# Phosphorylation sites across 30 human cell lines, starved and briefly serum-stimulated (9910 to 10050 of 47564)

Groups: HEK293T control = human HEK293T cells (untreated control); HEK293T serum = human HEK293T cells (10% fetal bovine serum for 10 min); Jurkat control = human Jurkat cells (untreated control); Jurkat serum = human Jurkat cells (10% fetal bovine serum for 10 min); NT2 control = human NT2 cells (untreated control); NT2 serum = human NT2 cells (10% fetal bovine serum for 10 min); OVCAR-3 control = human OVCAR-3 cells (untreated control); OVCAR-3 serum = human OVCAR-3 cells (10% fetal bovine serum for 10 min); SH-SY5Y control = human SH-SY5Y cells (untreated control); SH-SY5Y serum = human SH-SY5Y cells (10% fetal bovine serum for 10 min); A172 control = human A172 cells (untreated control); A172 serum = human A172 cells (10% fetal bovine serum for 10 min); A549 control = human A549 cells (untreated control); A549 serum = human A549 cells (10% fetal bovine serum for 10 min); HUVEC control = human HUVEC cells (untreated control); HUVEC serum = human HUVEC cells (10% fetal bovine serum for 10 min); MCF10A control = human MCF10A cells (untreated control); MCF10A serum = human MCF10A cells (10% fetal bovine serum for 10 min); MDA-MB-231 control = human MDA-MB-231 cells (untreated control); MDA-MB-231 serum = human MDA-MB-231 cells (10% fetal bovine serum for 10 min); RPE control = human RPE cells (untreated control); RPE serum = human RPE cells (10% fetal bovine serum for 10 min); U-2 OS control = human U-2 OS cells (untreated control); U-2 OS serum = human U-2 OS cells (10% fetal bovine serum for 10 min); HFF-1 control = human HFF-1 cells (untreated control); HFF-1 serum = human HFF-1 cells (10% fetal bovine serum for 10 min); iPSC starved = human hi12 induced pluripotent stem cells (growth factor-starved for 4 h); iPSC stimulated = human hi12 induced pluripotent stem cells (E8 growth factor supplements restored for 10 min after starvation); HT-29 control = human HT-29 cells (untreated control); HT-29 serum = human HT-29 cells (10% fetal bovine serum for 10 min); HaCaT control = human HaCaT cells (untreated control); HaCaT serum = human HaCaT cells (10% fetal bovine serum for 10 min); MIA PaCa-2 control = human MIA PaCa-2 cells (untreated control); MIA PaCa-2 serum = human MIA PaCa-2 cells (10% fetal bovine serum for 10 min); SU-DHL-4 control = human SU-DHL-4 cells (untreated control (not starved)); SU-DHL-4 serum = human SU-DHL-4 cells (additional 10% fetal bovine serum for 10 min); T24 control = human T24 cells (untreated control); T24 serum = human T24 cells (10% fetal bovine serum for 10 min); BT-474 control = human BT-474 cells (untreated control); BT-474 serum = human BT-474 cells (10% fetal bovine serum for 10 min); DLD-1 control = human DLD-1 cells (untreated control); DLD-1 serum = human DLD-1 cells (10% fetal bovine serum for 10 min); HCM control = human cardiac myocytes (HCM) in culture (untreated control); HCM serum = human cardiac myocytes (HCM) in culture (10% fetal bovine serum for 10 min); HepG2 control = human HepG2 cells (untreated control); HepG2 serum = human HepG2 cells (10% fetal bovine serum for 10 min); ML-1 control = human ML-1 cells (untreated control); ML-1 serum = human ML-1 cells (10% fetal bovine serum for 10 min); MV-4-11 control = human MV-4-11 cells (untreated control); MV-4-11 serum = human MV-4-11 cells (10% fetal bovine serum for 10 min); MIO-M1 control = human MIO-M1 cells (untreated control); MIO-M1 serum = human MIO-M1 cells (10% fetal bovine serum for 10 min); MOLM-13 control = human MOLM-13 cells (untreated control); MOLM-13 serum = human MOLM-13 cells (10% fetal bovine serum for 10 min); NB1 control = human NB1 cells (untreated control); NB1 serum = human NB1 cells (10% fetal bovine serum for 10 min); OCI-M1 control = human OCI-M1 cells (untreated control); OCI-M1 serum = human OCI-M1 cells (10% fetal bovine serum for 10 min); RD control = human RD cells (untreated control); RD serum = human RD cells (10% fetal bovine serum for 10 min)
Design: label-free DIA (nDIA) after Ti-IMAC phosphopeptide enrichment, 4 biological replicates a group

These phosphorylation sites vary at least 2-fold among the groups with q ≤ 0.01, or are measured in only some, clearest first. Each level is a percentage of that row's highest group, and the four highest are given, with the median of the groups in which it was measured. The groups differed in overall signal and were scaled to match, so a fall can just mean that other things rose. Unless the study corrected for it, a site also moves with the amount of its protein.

| Gene | Site | Protein id | Name | Levels |
| --- | --- | --- | --- | --- |
| PICALM | S315 | Q13492 | Phosphatidylinositol-binding clathrin assembly protein | HCM serum (100), HFF-1 serum (94), HUVEC serum (94), RPE serum (82), median of 54 (22) |
| PATL1 | S278 | Q86TB9 | Protein PAT1 homolog 1 | A549 control (100), MV-4-11 control (80), MV-4-11 serum (78), A549 serum (74), median of 54 (16) |
| RBMX | S261 | P38159 | RNA-binding motif protein, X chromosome | SU-DHL-4 control (100), SU-DHL-4 serum (94), SH-SY5Y serum (56), SH-SY5Y control (56), median of 54 (15) |
| PDXDC1 | S779 | Q6P996 | Pyridoxal-dependent decarboxylase domain-containing protein 1 | A172 serum (100), iPSC stimulated (69), ML-1 serum (62), A549 serum (61), median of 58 (21) |
| NCOA6 | S1091 | Q14686 | Nuclear receptor coactivator 6 | BT-474 control (100), BT-474 serum (72), MOLM-13 serum (30), MOLM-13 control (23), median of 48 (5) |
| WNK2 | S1862 | Q9Y3S1 | Serine/threonine-protein kinase WNK2 | HT-29 control (100), HT-29 serum (82), HepG2 control (77), HEK293T control (77), median of 32 (14) |
| CBLB | S672 | Q13191 | E3 ubiquitin-protein ligase CBL-B | A172 serum (100), A172 control (77), MIO-M1 control (67), HCM control (31), median of 32 (8) |
| PHETA2 | S180 | Q6ICB4 | Sesquipedalian-2 | SH-SY5Y control (100), SH-SY5Y serum (94), U-2 OS serum (84), HFF-1 control (76), median of 24 (25) |
| ITPR1 | S436 | Q14643 | Inositol 1,4,5-trisphosphate-gated calcium channel ITPR1 | NB1 serum (100), NB1 control (99), MOLM-13 serum (86), MOLM-13 control (71), median of 32 (4) |
| EIF4ENIF1 | S353 | Q9NRA8 | Eukaryotic translation initiation factor 4E transporter | SU-DHL-4 control (100), SU-DHL-4 serum (81), ML-1 serum (68), Jurkat control (65), median of 58 (16) |
| ARFGEF3 | S1061 | Q5TH69 | Brefeldin A-inhibited guanine nucleotide-exchange protein 3 | BT-474 serum (100), BT-474 control (96), T24 control (46), RD serum (38), median of 34 (4) |
| GPX1 | S153 | P07203 | Glutathione peroxidase 1 | MV-4-11 serum (100), MV-4-11 control (85), MCF10A control (52), MCF10A serum (38), median of 22 (12) |
| SCEL | S524 | O95171 | Sciellin | HaCaT control (100), HaCaT serum (55), DLD-1 control (37), MCF10A control (23), median of 12 (4) |
| DIP2B | T71 | Q9P265 | Disco-interacting protein 2 homolog B | HaCaT control (100), HaCaT serum (79), OVCAR-3 control (76), OVCAR-3 serum (63), median of 60 (12) |
| ARHGEF26 | S222 | Q96DR7 | Rho guanine nucleotide exchange factor 26 | HEK293T serum (100), HEK293T control (93), MDA-MB-231 serum (83), NB1 serum (78), median of 52 (29) |
| TTC1 | S265 | Q99614 | Tetratricopeptide repeat protein 1 | MIA PaCa-2 serum (100), MIA PaCa-2 control (66), iPSC starved (55), HaCaT control (45), median of 44 (17) |
| UIMC1 | S140 | Q96RL1 | BRCA1-A complex subunit RAP80 | SU-DHL-4 serum (100), SU-DHL-4 control (94), NT2 control (93), NT2 serum (88), median of 56 (30) |
| CHAMP1 | S512 | Q96JM3 | Chromosome alignment-maintaining phosphoprotein 1 | iPSC starved (100), iPSC stimulated (84), NB1 control (73), RD control (67), median of 54 (17) |
| EHMT2 | S232 | Q96KQ7 | Histone-lysine N-methyltransferase EHMT2 | OCI-M1 serum (100), OCI-M1 control (93), iPSC stimulated (90), BT-474 serum (88), median of 60 (22) |
| BASP1 | S219 | P80723 | Brain acid soluble protein 1 | HFF-1 serum (100), BT-474 serum (80), BT-474 control (77), HUVEC control (56), median of 38 (18) |
| PYGL | S430 | P06737 | Glycogen phosphorylase, liver form | MDA-MB-231 serum (100), MCF10A control (89), MCF10A serum (68), HaCaT serum (53), median of 24 (21) |
| MAP1B | S977 | P46821 | Microtubule-associated protein 1B | NB1 control (100), NB1 serum (78), RPE control (29), RPE serum (20), median of 26 (2) |
| RNF214 | S27 | Q8ND24 | RING finger protein 214 | SH-SY5Y control (100), SH-SY5Y serum (90), NT2 control (76), NT2 serum (44), median of 44 (5) |
| CCS | S267 | O14618 | Copper chaperone for superoxide dismutase | HCM control (100), MIA PaCa-2 serum (69), OVCAR-3 control (63), MDA-MB-231 serum (61), median of 36 (11) |
| PPP1R3E | S16 | Q9H7J1 | Protein phosphatase 1 regulatory subunit 3E | HepG2 control (100), HepG2 serum (84), NB1 control (53), ML-1 control (41), median of 56 (4) |
| RCAN3 | S148 | Q9UKA8 | Calcipressin-3 | MIO-M1 control (100), MIA PaCa-2 control (95), BT-474 control (88), MIA PaCa-2 serum (84), median of 60 (30) |
| ASPM | S425 | Q8IZT6 | Abnormal spindle-like microcephaly-associated protein | NB1 serum (100), iPSC stimulated (90), NB1 control (83), BT-474 serum (81), median of 60 (38) |
| PARG | S22 | Q86W56 | Poly(ADP-ribose) glycohydrolase | HEK293T control (100), iPSC stimulated (85), SH-SY5Y control (79), HEK293T serum (79), median of 52 (28) |
| NAV1 | S1265 | Q8NEY1 | Neuron navigator 1 | NB1 control (100), NB1 serum (99), RD control (79), RD serum (75), median of 44 (14) |
| STK25 | S231 | O00506 | Serine/threonine-protein kinase 25 | T24 control (100), T24 serum (82), HFF-1 control (79), HUVEC control (63), median of 40 (22) |
| KIAA1671 | S1757 | Q9BY89 | Uncharacterized protein KIAA1671 | U-2 OS serum (100), U-2 OS control (46), BT-474 serum (30), HCM serum (28), median of 40 (9) |
| NUP88 | S517 | Q99567 | Nuclear pore complex protein Nup88 | HaCaT control (100), SU-DHL-4 serum (99), HaCaT serum (98), MIA PaCa-2 serum (97), median of 58 (9) |
| XIRP1 | S295 | Q702N8 | Xin actin-binding repeat-containing protein 1 | HCM serum (100), MIO-M1 serum (77), RD serum (69), RD control (62), median of 16 (15) |
| UNKL | S465 | Q9H9P5 | Putative E3 ubiquitin-protein ligase UNKL | HFF-1 serum (100), HCM serum (86), NB1 serum (41), ML-1 serum (37), median of 32 (15) |
| EXPH5 | S320 | Q8NEV8 | Exophilin-5 | HaCaT serum (100), HaCaT control (83), BT-474 control (78), HT-29 control (68), median of 16 (21) |
| KIAA1549 | S1503 | Q9HCM3 | UPF0606 protein KIAA1549 | NB1 control (100), NB1 serum (98), SH-SY5Y control (79), SH-SY5Y serum (67), median of 38 (5) |
| GNL1 | T48 | P36915 | Guanine nucleotide-binding protein-like 1 | U-2 OS serum (100), U-2 OS control (52), HUVEC serum (26), Jurkat serum (25), median of 50 (3) |
| CENPL | T43 | Q8N0S6 | Centromere protein L | SU-DHL-4 control (100), MV-4-11 serum (87), MV-4-11 control (83), HepG2 control (64), median of 24 (34) |
| ZNF521 | S605 and/or S608 | Q96K83 | Zinc finger protein 521 | RD control (100), HCM serum (91), RD serum (86), HCM control (83), median of 30 (32) |
| WASHC2C | S1053 | Q9Y4E1 | WASH complex subunit 2C | HCM serum (100), HFF-1 serum (82), MIO-M1 serum (62), RPE serum (62), median of 40 (5) |
| ZNF777 | S604 | Q9ULD5 | Zinc finger protein 777 | BT-474 control (100), BT-474 serum (81), NB1 control (55), HT-29 control (49), median of 58 (17) |
| SLC4A1AP | S658 | Q9BWU0 | Kanadaptin | Jurkat control (100), NB1 serum (64), NB1 control (59), MIA PaCa-2 serum (57), median of 58 (9) |
| HGS | Y237 | O14964 | Hepatocyte growth factor-regulated tyrosine kinase substrate | U-2 OS serum (100), HCM serum (90), T24 serum (90), MDA-MB-231 control (74), median of 60 (16) |
| CAMSAP1 | S793 | Q5T5Y3 | Calmodulin-regulated spectrin-associated protein 1 | Jurkat control (100), Jurkat serum (82), DLD-1 control (59), OVCAR-3 control (50), median of 50 (20) |
| LASP1 | S146 | Q14847 | LIM and SH3 domain protein 1 | HFF-1 control (100), BT-474 serum (97), HFF-1 serum (82), MDA-MB-231 serum (81), median of 60 (16) |
| STRADB | S304 | Q9C0K7 | STE20-related kinase adapter protein beta | HFF-1 control (100), RD control (67), HepG2 serum (37), RD serum (23), median of 46 (4) |
| AHDC1 | T639 | Q5TGY3 | Transcription factor Gibbin | RD serum (100), RD control (84), BT-474 control (42), BT-474 serum (32), median of 50 (9) |
| BCL9 | S278 | O00512 | B-cell CLL/lymphoma 9 protein | RD control (100), RD serum (94), NT2 control (85), NT2 serum (76), median of 60 (24) |
| SLC6A15 | S687 | Q9H2J7 | Sodium-dependent neutral amino acid transporter B(0)AT2 | MCF10A control (100), MCF10A serum (69), HEK293T control (62), HEK293T serum (55), median of 22 (12) |
| MDC1 | T150 | Q14676 | Mediator of DNA damage checkpoint protein 1 | BT-474 control (100), SH-SY5Y control (96), BT-474 serum (91), HEK293T control (82), median of 48 (18) |
| PPP2R5D | S88 | Q14738 | Serine/threonine-protein phosphatase 2A 56 kDa regulatory subunit delta isoform | T24 serum (100), T24 control (87), HEK293T control (35), HepG2 control (35), median of 54 (12) |
| CAMSAP3 | S554 | Q9P1Y5 | Calmodulin-regulated spectrin-associated protein 3 | BT-474 serum (100), HepG2 serum (71), HepG2 control (63), BT-474 control (63), median of 36 (11) |
| NHERF2 | S303 | Q15599 | Na(+)/H(+) exchange regulatory cofactor NHE-RF2 | A172 control (100), A172 serum (88), MDA-MB-231 control (68), MDA-MB-231 serum (66), median of 44 (7) |
| ZNF503 | S285 | Q96F45 | Zinc finger protein 503 | HEK293T control (100), HEK293T serum (75), OVCAR-3 control (37), OVCAR-3 serum (30), median of 32 (6) |
| PRRT3 | S808 | Q5FWE3 | Proline-rich transmembrane protein 3 | OVCAR-3 control (100), OVCAR-3 serum (91), RPE serum (80), RPE control (56), median of 24 (19) |
| MCM9 | S1088 | Q9NXL9 | DNA helicase MCM9 | HEK293T control (100), HEK293T serum (98), BT-474 serum (46), BT-474 control (44), median of 46 (13) |
| AKAP13 | S1895 | Q12802 | A-kinase anchor protein 13 | SU-DHL-4 serum (100), SU-DHL-4 control (81), ML-1 serum (34), OVCAR-3 serum (27), median of 40 (4) |
| BMP2K | S1107 | Q9NSY1 | BMP-2-inducible protein kinase | HFF-1 serum (100), HFF-1 control (78), HCM serum (78), HCM control (57), median of 60 (15) |
| RPL13 | S106 | P26373 | Large ribosomal subunit protein eL13 | iPSC starved (100), HCM serum (97), HCM control (76), iPSC stimulated (75), median of 56 (17) |
| ITGA5 | S1047 | P08648 | Integrin alpha-5 | HUVEC serum (100), HUVEC control (81), MV-4-11 control (46), MV-4-11 serum (35), median of 14 (4) |
| MKI67 | T1111 | P46013 | Proliferation marker protein Ki-67 | OVCAR-3 serum (100), HaCaT control (87), U-2 OS serum (87), U-2 OS control (87), median of 48 (20) |
| STX16 | S41 | O14662 | Syntaxin-16 | BT-474 serum (100), BT-474 control (97), NB1 control (64), A172 serum (62), median of 42 (7) |
| BEND5 | S53 | Q7L4P6 | BEN domain-containing protein 5 | SH-SY5Y control (100), SH-SY5Y serum (97), NT2 control (52), Jurkat serum (48), median of 26 (8) |
| ICE2 | S605 | Q659A1 | Little elongation complex subunit 2 | HT-29 serum (100), HT-29 control (81), SU-DHL-4 serum (52), SU-DHL-4 control (51), median of 52 (22) |
| RPL4 | S290 | P36578 | Large ribosomal subunit protein uL4 | HCM control (100), HCM serum (91), MOLM-13 serum (87), MOLM-13 control (73), median of 54 (15) |
| LRRFIP1 | S16 | Q32MZ4 | Leucine-rich repeat flightless-interacting protein 1 | Jurkat control (100), HT-29 serum (60), HaCaT serum (57), Jurkat serum (56), median of 58 (10) |
| BCL2L11 | S77 | O43521 | Bcl-2-like protein 11 | BT-474 serum (100), MIA PaCa-2 serum (59), A549 serum (54), HaCaT serum (46), median of 60 (14) |
| SART1 | S521 | O43290 | U4/U6.U5 tri-snRNP-associated protein 1 | OCI-M1 control (100), Jurkat control (98), Jurkat serum (85), OCI-M1 serum (84), median of 48 (15) |
| DOT1L | S1035 | Q8TEK3 | Histone-lysine N-methyltransferase, H3 lysine-79 specific | MOLM-13 control (100), MOLM-13 serum (99), Jurkat serum (64), OCI-M1 serum (57), median of 40 (11) |
| CDK1 | T161 | P06493 | Cyclin-dependent kinase 1 | iPSC stimulated (100), MDA-MB-231 serum (72), iPSC starved (66), U-2 OS serum (57), median of 58 (28) |
| ZFYVE16 | S845 | Q7Z3T8 | Zinc finger FYVE domain-containing protein 16 | HCM serum (100), ML-1 serum (75), DLD-1 serum (61), RD serum (48), median of 48 (12) |
| BCAS1 | S552 | O75363 | Breast carcinoma-amplified sequence 1 | HT-29 control (100), BT-474 control (51), HT-29 serum (39), BT-474 serum (22), median of 10 (<1) |
| ACLY | S451 | P53396 | ATP-citrate synthase | HUVEC serum (100), HUVEC control (98), A172 serum (94), A172 control (91), median of 36 (22) |
| POGZ | T1368 | Q7Z3K3 | Pogo transposable element with ZNF domain | SH-SY5Y control (100), SH-SY5Y serum (95), NT2 control (61), SU-DHL-4 serum (60), median of 46 (20) |
| DENND5A | S193 | Q6IQ26 | DENN domain-containing protein 5A | HCM serum (100), HCM control (68), HFF-1 serum (67), MIO-M1 serum (62), median of 58 (9) |
| HIVEP2 | S769 | P31629 | Transcription factor HIVEP2 | NB1 control (100), RD serum (98), RD control (87), MIO-M1 control (82), median of 40 (16) |
| SNX6 | S194 | Q9UNH7 | Sorting nexin-6 | HCM serum (100), HCM control (89), ML-1 serum (36), MCF10A serum (29), median of 58 (6) |
| ANLN | S449 | Q9NQW6 | Anillin | HaCaT serum (100), HaCaT control (88), MIA PaCa-2 serum (85), MIO-M1 control (79), median of 56 (32) |
| GLCCI1 | S79 | Q86VQ1 | Glucocorticoid-induced transcript 1 protein | SH-SY5Y control (100), SH-SY5Y serum (89), NB1 serum (45), NB1 control (45), median of 60 (5) |
| EIF3A | S584 | Q14152 | Eukaryotic translation initiation factor 3 subunit A | BT-474 serum (100), BT-474 control (99), A172 serum (71), HCM serum (69), median of 60 (14) |
| TCEAL1 | S28 | Q15170 | Transcription elongation factor A protein-like 1 | HaCaT control (100), HaCaT serum (90), T24 serum (77), MIA PaCa-2 serum (68), median of 54 (4) |
| RAB11FIP5 | S361 | Q9BXF6 | Rab11 family-interacting protein 5 | HCM serum (100), HFF-1 serum (82), HCM control (58), A172 serum (54), median of 16 (10) |
| BOLA1 | S81 | Q9Y3E2 | BolA-like protein 1 | HUVEC control (100), HEK293T control (98), HFF-1 control (97), HUVEC serum (93), median of 48 (15) |
| CCNB2 | S392 | O95067 | G2/mitotic-specific cyclin-B2 | MOLM-13 serum (100), MOLM-13 control (93), SU-DHL-4 control (52), OCI-M1 control (39), median of 26 (16) |
| STK32C | S71 | Q86UX6 | Serine/threonine-protein kinase 32C | HCM control (100), HepG2 control (94), HepG2 serum (83), HCM serum (71), median of 46 (7) |
| ZYX | T274 | Q15942 | Zyxin | iPSC starved (100), iPSC stimulated (83), MIO-M1 control (82), MIO-M1 serum (65), median of 42 (18) |
| KRT14 | S435 | P02533 | Keratin, type I cytoskeletal 14 | HaCaT control (100), HaCaT serum (92), MCF10A control (48), MCF10A serum (36), median of 8 (<1) |
| RAI1 | S1064 | Q7Z5J4 | Retinoic acid-induced protein 1 | T24 serum (100), HFF-1 serum (76), OVCAR-3 serum (68), RPE serum (64), median of 40 (12) |
| C2CD2L | S674 | O14523 | Phospholipid transfer protein C2CD2L | MIO-M1 serum (100), RPE serum (94), OCI-M1 serum (83), OCI-M1 control (77), median of 28 (12) |
| SHROOM3 | S799 | Q8TF72 | Protein Shroom3 | OVCAR-3 serum (100), ML-1 serum (95), DLD-1 serum (93), MCF10A serum (56), median of 18 (3) |
| ARHGAP29 | S33 | Q52LW3 | Rho GTPase-activating protein 29 | HCM control (100), OVCAR-3 serum (90), HCM serum (81), OVCAR-3 control (68), median of 26 (14) |
| FNBP1 | S299 | Q96RU3 | Formin-binding protein 1 | OVCAR-3 control (100), OVCAR-3 serum (91), Jurkat serum (49), Jurkat control (43), median of 56 (6) |
| DUSP8 | S395 | Q13202 | Dual specificity protein phosphatase 8 | BT-474 control (100), HT-29 control (77), NT2 control (68), NT2 serum (52), median of 34 (9) |
| HDAC1 | S409 | Q13547 | Histone deacetylase 1 | SU-DHL-4 control (100), SU-DHL-4 serum (85), MV-4-11 control (47), MV-4-11 serum (43), median of 30 (18) |
| ADGRA2 | S1301 | Q96PE1 | Adhesion G protein-coupled receptor A2 | MIO-M1 control (100), MIO-M1 serum (95), HFF-1 control (30), HFF-1 serum (18), median of 8 (7) |
| CDCA3 | T212 | Q99618 | Cell division cycle-associated protein 3 | MDA-MB-231 control (100), MDA-MB-231 serum (77), U-2 OS control (70), NT2 serum (54), median of 48 (14) |
| ANKIB1 | S304 | Q9P2G1 | Ankyrin repeat and IBR domain-containing protein 1 | OCI-M1 serum (100), HFF-1 control (98), HFF-1 serum (88), OCI-M1 control (67), median of 46 (17) |
| HNRNPA1 | S91 | P09651 | Heterogeneous nuclear ribonucleoprotein A1 | MOLM-13 control (100), MOLM-13 serum (98), SU-DHL-4 control (84), SU-DHL-4 serum (64), median of 60 (9) |
| SLTM | S543 | Q9NWH9 | SAFB-like transcription modulator | SU-DHL-4 control (100), SU-DHL-4 serum (91), T24 control (79), OVCAR-3 control (70), median of 40 (8) |
| PPFIA3 | S142 | O75145 | Liprin-alpha-3 | NB1 control (100), NB1 serum (88), Jurkat serum (58), Jurkat control (57), median of 16 (10) |
| SKI | S394 | P12755 | Ski oncogene | HCM serum (100), NB1 serum (88), MV-4-11 control (76), HFF-1 serum (74), median of 50 (11) |
| PTPN14 | S314 | Q15678 | Tyrosine-protein phosphatase non-receptor type 14 | MCF10A control (100), A172 control (70), HUVEC control (69), T24 control (68), median of 50 (28) |
| PRKDC | S3821 | P78527 | DNA-dependent protein kinase catalytic subunit | SU-DHL-4 control (100), SU-DHL-4 serum (89), HUVEC serum (40), OCI-M1 serum (30), median of 12 (24) |
| MIA3 | S876 | Q5JRA6 | Transport and Golgi organization protein 1 homolog | HCM control (100), HCM serum (83), NT2 serum (56), NT2 control (55), median of 28 (7) |
| HS1BP3 | S139 | Q53T59 | HCLS1-binding protein 3 | HCM serum (100), HCM control (92), NB1 serum (72), NB1 control (66), median of 60 (21) |
| WAPL | S156 | Q7Z5K2 | Wings apart-like protein homolog | SU-DHL-4 serum (100), SU-DHL-4 control (75), MV-4-11 control (59), ML-1 serum (57), median of 48 (16) |
| PAG1 | Y317 | Q9NWQ8 | Phosphoprotein associated with glycosphingolipid-enriched microdomains 1 | MOLM-13 control (100), MOLM-13 serum (74), MV-4-11 control (38), MCF10A serum (25), median of 42 (9) |
| PCF11 | S728 | O94913 | Pre-mRNA cleavage complex 2 protein Pcf11 | OCI-M1 serum (100), OCI-M1 control (95), Jurkat serum (57), Jurkat control (56), median of 52 (14) |
| LRP6 | S1508 | O75581 | Low-density lipoprotein receptor-related protein 6 | NT2 serum (100), NT2 control (99), A549 control (91), A549 serum (80), median of 50 (21) |
| KANK1 | S186 | Q14678 | KN motif and ankyrin repeat domain-containing protein 1 | HepG2 serum (100), MCF10A serum (79), HFF-1 serum (70), MIO-M1 serum (56), median of 46 (10) |
| RFTN1 | S521 | Q14699 | Raftlin | SU-DHL-4 control (100), SU-DHL-4 serum (97), NB1 serum (37), RPE serum (32), median of 26 (8) |
| GOLGB1 | S2872 | Q14789 | Golgin subfamily B member 1 | OVCAR-3 control (100), OVCAR-3 serum (97), T24 control (65), HT-29 serum (64), median of 46 (24) |
| SETSIP | S133 | P0DME0 | Protein SETSIP | BT-474 control (100), BT-474 serum (90), iPSC stimulated (79), iPSC starved (45), median of 56 (14) |
| HDAC7 | S181 | Q8WUI4 | Histone deacetylase 7 | MIO-M1 serum (100), HCM serum (94), OVCAR-3 control (76), OVCAR-3 serum (75), median of 56 (10) |
| AHNAK | S4130 and/or S4594 | Q09666 | Neuroblast differentiation-associated protein AHNAK | HFF-1 serum (100), BT-474 control (68), HFF-1 control (61), HaCaT control (49), median of 52 (8) |
| CDK12 | T1244 | Q9NYV4 | Cyclin-dependent kinase 12 | HepG2 serum (100), BT-474 control (88), HepG2 control (85), BT-474 serum (82), median of 60 (21) |
| POM121C | S373 | A8CG34 | Nuclear envelope pore membrane protein POM 121C | MIO-M1 serum (100), BT-474 serum (95), HEK293T control (88), BT-474 control (87), median of 28 (40) |
| SUPT20H | T494 | Q8NEM7 | Transcription factor SPT20 homolog | HEK293T control (100), SH-SY5Y control (69), NB1 control (55), Jurkat serum (52), median of 50 (12) |
| DCK | S11 | P27707 | Deoxycytidine kinase | SU-DHL-4 serum (100), SU-DHL-4 control (17), MV-4-11 control (16), MDA-MB-231 serum (11), median of 32 (1) |
| CSDE1 | T761 | O75534 | Cold shock domain-containing protein E1 | HCM control (100), HCM serum (64), HEK293T control (41), BT-474 control (27), median of 40 (4) |
| MIS18BP1 | T149 | Q6P0N0 | Mis18-binding protein 1 | MOLM-13 serum (100), MOLM-13 control (86), NT2 control (84), iPSC starved (78), median of 52 (20) |
| FRY | S1380 | Q5TBA9 | Protein furry homolog | MOLM-13 serum (100), HFF-1 control (93), MOLM-13 control (89), NB1 control (73), median of 12 (65) |
| NMT2 | S38 | O60551 | Glycylpeptide N-tetradecanoyltransferase 2 | HCM serum (100), HCM control (97), T24 control (96), HUVEC control (90), median of 60 (26) |
| DCUN1D3 | S199 | Q8IWE4 | DCN1-like protein 3 | HFF-1 control (100), HFF-1 serum (86), HCM serum (45), HCM control (44), median of 44 (8) |
| DCAF1 | S987 | Q9Y4B6 | DDB1- and CUL4-associated factor 1 | Jurkat serum (100), MOLM-13 serum (93), Jurkat control (90), HEK293T serum (84), median of 50 (27) |
| EPB41L1 | Y343 | Q9H4G0 | Band 4.1-like protein 1 | HaCaT control (100), HaCaT serum (74), MCF10A control (60), A549 control (56), median of 18 (18) |
| MVB12A | S163 | Q96EY5 | Multivesicular body subunit 12A | MCF10A serum (100), HCM control (91), MIO-M1 serum (63), HCM serum (63), median of 50 (10) |
| PPFIBP1 | S37 | Q86W92 | Liprin-beta-1 | OVCAR-3 control (100), OVCAR-3 serum (94), HUVEC serum (76), HCM control (75), median of 58 (22) |
| PLEKHA7 | S545 | Q6IQ23 | Pleckstrin homology domain-containing family A member 7 | A549 serum (100), HT-29 serum (98), A549 control (70), HT-29 control (51), median of 34 (17) |
| EIF2S2 | S67 | P20042 | Eukaryotic translation initiation factor 2 subunit 2 | Jurkat serum (100), A549 control (99), Jurkat control (76), OVCAR-3 serum (75), median of 58 (14) |
| SBNO1 | S823 | A3KN83 | Protein strawberry notch homolog 1 | MV-4-11 serum (100), iPSC stimulated (97), MV-4-11 control (93), DLD-1 serum (82), median of 34 (41) |
| SH2D5 | S415 | Q6ZV89 | SH2 domain-containing protein 5 | HFF-1 control (100), HFF-1 serum (79), RPE serum (76), MDA-MB-231 serum (67), median of 44 (8) |
| LSP1 | S189 | P33241 | Lymphocyte-specific protein 1 | SU-DHL-4 serum (100), SU-DHL-4 control (83), MV-4-11 serum (42), MV-4-11 control (40), median of 14 (<1) |
| ZNF268 | T48 | Q14587 | Zinc finger protein 268 | iPSC starved (100), iPSC stimulated (87), MOLM-13 serum (21), MOLM-13 control (18), median of 40 (3) |
| ADAM10 | T719 | O14672 | Disintegrin and metalloproteinase domain-containing protein 10 | HCM control (100), HCM serum (95), ML-1 control (54), ML-1 serum (43), median of 58 (9) |
| LIMCH1 | S217 | Q9UPQ0 | LIM and calponin homology domains-containing protein 1 | SH-SY5Y control (100), RPE control (82), NB1 control (80), SH-SY5Y serum (70), median of 44 (26) |
| AKIRIN2 | S57 | Q53H80 | Akirin-2 | iPSC starved (100), iPSC stimulated (96), HEK293T control (77), NT2 serum (65), median of 52 (21) |
| NECTIN2 | T410 | Q92692 | Nectin-2 | U-2 OS serum (100), U-2 OS control (91), MDA-MB-231 serum (67), HUVEC serum (51), median of 46 (12) |
| SHANK3 | S1237 | Q9BYB0 | SH3 and multiple ankyrin repeat domains protein 3 | HUVEC control (100), HUVEC serum (61), NB1 control (<1), HepG2 serum (<1), median of 14 (<1) |
| FLNA | S1459 | P21333 | Filamin-A | T24 control (100), T24 serum (51), HFF-1 control (49), MIO-M1 serum (48), median of 60 (15) |
| NEK1 | S881 | Q96PY6 | Serine/threonine-protein kinase Nek1 | SH-SY5Y control (100), SH-SY5Y serum (93), RPE control (67), HEK293T control (61), median of 60 (28) |